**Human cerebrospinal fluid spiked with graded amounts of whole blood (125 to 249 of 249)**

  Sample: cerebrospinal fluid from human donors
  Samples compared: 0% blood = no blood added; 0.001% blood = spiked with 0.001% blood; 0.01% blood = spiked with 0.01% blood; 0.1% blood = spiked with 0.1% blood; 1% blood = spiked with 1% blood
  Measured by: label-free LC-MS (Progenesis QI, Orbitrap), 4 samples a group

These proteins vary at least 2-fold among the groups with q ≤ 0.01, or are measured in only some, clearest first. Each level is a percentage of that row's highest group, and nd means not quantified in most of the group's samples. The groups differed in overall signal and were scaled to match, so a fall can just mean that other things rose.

| symbol | protein name | 0% blood | 0.001% blood | 0.01% blood | 0.1% blood | 1% blood |
| --- | --- | --- | --- | --- | --- | --- |
| LTBP1 | Latent-transforming growth factor beta-binding protein 1 | 100 | 92 | 88 | 59 | 20 |
| LTBP2 | Latent-transforming growth factor beta-binding protein 2 | 95 | 100 | 88 | 53 | 17 |
| PLXNB2 | Plexin-B2 | 92 | 100 | 89 | 56 | 18 |
| CBLN3 | Cerebellin-3 | 90 | 100 | 85 | 59 | 19 |
| IGFBP2 | Insulin-like growth factor-binding protein 2 | 90 | 100 | 91 | 84 | 9 |
| RARRES2 | Retinoic acid receptor responder protein 2 | 17 | 17 | 19 | 19 | 100 |
| APOE | Apolipoprotein E | 24 | 23 | 36 | 48 | 100 |
| ITIH2 | Inter-alpha-trypsin inhibitor heavy chain H2 | 28 | 28 | 26 | 36 | 100 |
| CD163 | Scavenger receptor cysteine-rich type 1 protein M130 | 43 | 40 | 33 | 12 | 100 |
| PTN | Pleiotrophin | 90 | 100 | 72 | 54 | 13 |
| IGLV1-40 | Immunoglobulin lambda variable 1-40 | 80 | 100 | 68 | 54 | 15 |
| PSMC1 | 26S proteasome regulatory subunit 4 | 9 | 8 | 8 | 14 | 100 |
| F13A1 | Coagulation factor XIII A chain | 6 | 6 | 13 | 91 | 100 |
| SERPINI1 | Neuroserpin | 97 | 98 | 100 | 79 | 25 |
| PCDH1 | Protocadherin-1 | 96 | 100 | 100 | 64 | 17 |
| PCSK1N | ProSAAS | 93 | 100 | 81 | 67 | 31 |
| SERPINA5 | Plasma serine protease inhibitor | 8 | 8 | 8 | 8 | 100 |
| ISLR | Immunoglobulin superfamily containing leucine-rich repeat protein | 18 | 15 | 14 | 11 | 100 |
| ENPP2 | Autotaxin | 97 | 100 | 99 | 87 | 32 |
| PDYN | Proenkephalin-B | 87 | 100 | 60 | 41 | 12 |
| AXL | Tyrosine-protein kinase receptor UFO | 96 | 100 | 83 | 57 | 14 |
| AMBP | Protein AMBP | 96 | 100 | 99 | 81 | 35 |
| NTM | Neurotrimin | 100 | 93 | 81 | 58 | 33 |
| MASP1 | Mannan-binding lectin serine protease 1 | 31 | 31 | 28 | 15 | 100 |
| COL1A1 | Collagen alpha-1(I) chain | 95 | 95 | 100 | 59 | 29 |
| SEMA6D | Semaphorin-6D | 17 | 16 | 15 | 22 | 100 |
| CD59 | CD59 glycoprotein | 100 | 85 | 90 | 59 | 14 |
| RTN4R | Reticulon-4 receptor | 92 | 100 | 88 | 24 | 61 |
| CNTN1 | Contactin-1 | 100 | 100 | 98 | 73 | 29 |
| CST3 | Cystatin-C | 90 | 100 | 87 | 63 | 32 |
| LTF | Lactotransferrin | 19 | 22 | 21 | 58 | 100 |
| C7 | Complement component C7 | 100 | 98 | 93 | 71 | 36 |
| FSTL4 | Follistatin-related protein 4 | 73 | 79 | 100 | 70 | 29 |
| IGFBP7 | Insulin-like growth factor-binding protein 7 | 100 | 100 | 92 | 58 | 33 |
| AGRN | Agrin | 97 | 100 | 99 | 47 | 13 |
| C4B | Complement C4-B | 30 | 25 | 37 | 39 | 100 |
| ENO1 | Alpha-enolase | 22 | 24 | 24 | 41 | 100 |
| C4A | Complement C4-A | 25 | 22 | 24 | 41 | 100 |
| DNER | Delta and Notch-like epidermal growth factor-related receptor | 100 | 96 | 97 | 72 | 17 |
| NCAM1 | Neural cell adhesion molecule 1 | 100 | 96 | 86 | 72 | 35 |
| PLG | Plasminogen | 99 | 100 | 100 | 77 | 31 |
| THY1 | Thy-1 membrane glycoprotein | 79 | 79 | 100 | 79 | 19 |
| ITIH4 | Inter-alpha-trypsin inhibitor heavy chain H4 | 38 | 38 | 37 | 51 | 100 |
| ALCAM | CD166 antigen | 100 | 97 | 82 | 55 | 31 |
| GOT1 | Aspartate aminotransferase, cytoplasmic | 31 | 30 | 39 | 48 | 100 |
| MDH1 | Malate dehydrogenase, cytoplasmic | 39 | 41 | 34 | 50 | 100 |
| CSF1 | Macrophage colony-stimulating factor 1 | 100 | 94 | 88 | 60 | 26 |
| CLSTN1 | Calsyntenin-1 | 98 | 100 | 96 | 83 | 30 |
| HPR | Haptoglobin-related protein | 11 | 10 | 10 | 100 | 41 |
| FN1 | Fibronectin | 100 | 99 | 94 | 83 | 40 |
| C8B | Complement component C8 beta chain | 92 | 100 | 90 | 60 | 17 |
| CRTAC1 | Cartilage acidic protein 1 | 100 | 98 | 89 | 67 | 45 |
| RNASE4 | Ribonuclease 4 | 100 | 100 | 78 | 54 | 19 |
| DSP | Desmoplakin | 21 | 21 | 23 | 79 | 100 |
| SPOCK3 | Testican-3 | 85 | 100 | 84 | 41 | 17 |
| B2M | Beta-2-microglobulin | 100 | 98 | 83 | 84 | 37 |
| CPN2 | Carboxypeptidase N subunit 2 | 27 | 26 | 27 | 35 | 100 |
| NRCAM | Neuronal cell adhesion molecule | 99 | 100 | 96 | 75 | 44 |
| CUTA | Protein CutA | 29 | 26 | 41 | 70 | 100 |
| CADM1 | Cell adhesion molecule 1 | 100 | 99 | 74 | 49 | 35 |
| ECM1 | Extracellular matrix protein 1 | 98 | 100 | 100 | 73 | 39 |
| HYOU1 | Hypoxia up-regulated protein 1 | 81 | 86 | 100 | 82 | 27 |
| APOM | Apolipoprotein M | 23 | 26 | 28 | 41 | 100 |
| SCRG1 | Scrapie-responsive protein 1 | 91 | 100 | 84 | 48 | 20 |
| DAG1 | Dystroglycan 1 | 87 | 89 | 96 | 100 | 35 |
| SPOCK1 | Testican-1 | 97 | 96 | 100 | 68 | 35 |
| CBR1 | Carbonyl reductase [NADPH] 1 | 56 | 51 | 65 | 100 | 17 |
| ICOSLG | ICOS ligand | 100 | 92 | 91 | 68 | 23 |
| EFNB2 | Ephrin-B2 | 82 | 81 | 71 | 100 | 38 |
| GPX3 | Glutathione peroxidase 3 | 39 | 37 | 55 | 46 | 100 |
| PCMT1 | Protein-L-isoaspartate(D-aspartate) O-methyltransferase | 16 | 16 | 14 | 33 | 100 |
| CPVL | Probable serine carboxypeptidase CPVL | 81 | 90 | 100 | 32 | 27 |
| AHSG | Alpha-2-HS-glycoprotein | 95 | 100 | 89 | 86 | 36 |
| HSPA5 | Endoplasmic reticulum chaperone BiP | 43 | 38 | 42 | 40 | 100 |
| SPARCL1 | SPARC-like protein 1 | 97 | 98 | 100 | 66 | 46 |
| PPIB | Peptidyl-prolyl cis-trans isomerase B | 100 | 95 | 93 | 82 | 31 |
| IGHG2 | Immunoglobulin heavy constant gamma 2 | 98 | 100 | 87 | 73 | 50 |
| NEGR1 | Neuronal growth regulator 1 | 100 | 91 | 72 | 49 | 36 |
| COMP | Cartilage oligomeric matrix protein | 26 | 26 | 21 | 18 | 100 |
| MFAP4 | Microfibril-associated glycoprotein 4 | 100 | 88 | 79 | 86 | 21 |
| COL6A1 | Collagen alpha-1(VI) chain | 97 | 96 | 100 | 81 | 43 |
| PLTP | Phospholipid transfer protein | 44 | 49 | 64 | 100 | 85 |
| KLKB1 | Plasma kallikrein | 40 | 38 | 48 | 58 | 100 |
| CYCS | Cytochrome c | 97 | 92 | 100 | 63 | 25 |
| OMD | Osteomodulin | 43 | 36 | 60 | 91 | 100 |
| OGN | Mimecan | 44 | 44 | 60 | 75 | 100 |
| IGF2 | Insulin-like growth factor 2 | 97 | 100 | 98 | 68 | 27 |
| HPX | Hemopexin | 92 | 100 | 98 | 70 | 44 |
| CTSD | Cathepsin D | 85 | 85 | 100 | 62 | 44 |
| C4BPA | C4b-binding protein alpha chain | 32 | 31 | 35 | 100 | 87 |
| MAN1A1 | Mannosyl-oligosaccharide 1,2-alpha-mannosidase IA | 86 | 100 | 96 | 64 | 21 |
| ADSL | Adenylosuccinate lyase | 24 | 27 | 33 | 23 | 100 |
| FCGBP | IgGFc-binding protein | 96 | 99 | 100 | 78 | 43 |
| PAPLN | Papilin | 44 | 41 | 36 | 70 | 100 |
| ORM1 | Alpha-1-acid glycoprotein 1 | 88 | 93 | 100 | 74 | 44 |
| IGKV3-15 | Immunoglobulin kappa variable 3-15 | 86 | 100 | 81 | 87 | 28 |
| IGHA2 | Immunoglobulin heavy constant alpha 2 | 96 | 100 | 96 | 77 | 41 |
| C1S | Complement C1s subcomponent | 92 | 93 | 100 | 80 | 46 |
| CTSH | Pro-cathepsin H | 32 | 23 | 54 | 74 | 100 |
| SELENOP | Selenoprotein P | 44 | 41 | 48 | 100 | 95 |
| CPB2 | Carboxypeptidase B2 | 97 | 100 | 98 | 83 | 46 |
| SEZ6L2 | Seizure 6-like protein 2 | 46 | 45 | 41 | 43 | 100 |
| OPCML | Opioid-binding protein/cell adhesion molecule | 100 | 100 | 94 | 57 | 48 |
| CTSS | Cathepsin S | 93 | 100 | 86 | 28 | 28 |
| FGA | Fibrinogen alpha chain | 49 | 49 | 53 | 100 | 61 |
| RNASET2 | Ribonuclease T2 | 100 | 90 | 89 | 55 | 50 |
| MMP2 | 72 kDa type IV collagenase | 77 | 81 | 71 | 45 | 100 |
| NUCB1 | Nucleobindin-1 | 94 | 100 | 93 | 85 | 34 |
| C16orf89 | UPF0764 protein C16orf89 | 87 | 92 | 81 | 100 | 29 |
| CFI | Complement factor I | 100 | 97 | 92 | 69 | 47 |
| PTPRN2 | Receptor-type tyrosine-protein phosphatase N2 | 100 | 79 | 95 | 42 | 44 |
| NPTXR | Neuronal pentraxin receptor | 38 | 35 | 37 | 35 | 100 |
| GGH | Gamma-glutamyl hydrolase | 31 | 36 | 37 | 39 | 100 |
| CNTNAP4 | Contactin-associated protein-like 4 | 96 | 93 | 100 | 60 | 38 |
| CFD | Complement factor D | 100 | 97 | 96 | 54 | 47 |
| CDH13 | Cadherin-13 | 45 | 43 | 52 | 52 | 100 |
| TGFBI | Transforming growth factor-beta-induced protein ig-h3 | 96 | 98 | 100 | 82 | 50 |
| AGT | Angiotensinogen | 50 | 49 | 60 | 77 | 100 |
| SERPINF2 | Alpha-2-antiplasmin | 47 | 53 | 45 | 44 | 100 |
| TYRO3 | Tyrosine-protein kinase receptor TYRO3 | 86 | 83 | 83 | 42 | 100 |
| ORM2 | Alpha-1-acid glycoprotein 2 | 51 | 48 | 65 | 79 | 100 |
| IGLV3-21 | Immunoglobulin lambda variable 3-21 | 39 | 40 | 44 | 41 | 100 |
| F12 | Coagulation factor XII | 85 | 100 | 72 | 47 | 82 |
| FGB | Fibrinogen beta chain | 47 | 47 | 56 | 100 | 44 |
| OAF | Out at first protein homolog | 100 | 81 | 84 | 70 | 50 |